Metabolites in human pluripotent stem cell-derived Schwann cells under normal glucose, high glucose, and high glucose with bupropion

Schwann cells derived from human pluripotent stem cells were cultured for 72 hours in 5 mM or 30 mM glucose, with the high-glucose condition run with or without bupropion. Bupropion is an antidepressant that blocks norepinephrine and dopamine reuptake, and it was found in a screen to protect these cells from glucose toxicity. The high-glucose culture models the hyperglycemia behind diabetic peripheral neuropathy. Polar metabolites were measured by gas chromatography–mass spectrometry.

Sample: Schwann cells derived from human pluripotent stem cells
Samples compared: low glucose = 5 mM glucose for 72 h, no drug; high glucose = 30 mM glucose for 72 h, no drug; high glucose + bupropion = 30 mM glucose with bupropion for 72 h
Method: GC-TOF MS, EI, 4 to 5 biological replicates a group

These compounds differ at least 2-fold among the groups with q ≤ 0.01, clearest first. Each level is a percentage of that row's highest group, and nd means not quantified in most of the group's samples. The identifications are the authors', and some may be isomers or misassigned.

Metabolite,low glucose,high glucose,high glucose + bupropion
Glucose,5,100,67
Glucose 6-phosphate,6,55,100
Sorbitol,12,91,100
Pentadecanoic acid,30,100,89
Fructose,15,100,88
Nicotinamide,98,100,47

Sorbitol and fructose are much higher in both 30 mM glucose conditions than at 5 mM, and so is glucose itself. This fits flux through the polyol pathway, where aldose reductase turns glucose into sorbitol and sorbitol dehydrogenase turns sorbitol into fructose. Nicotinamide is roughly halved when bupropion is added to high glucose but is similar in the two untreated conditions.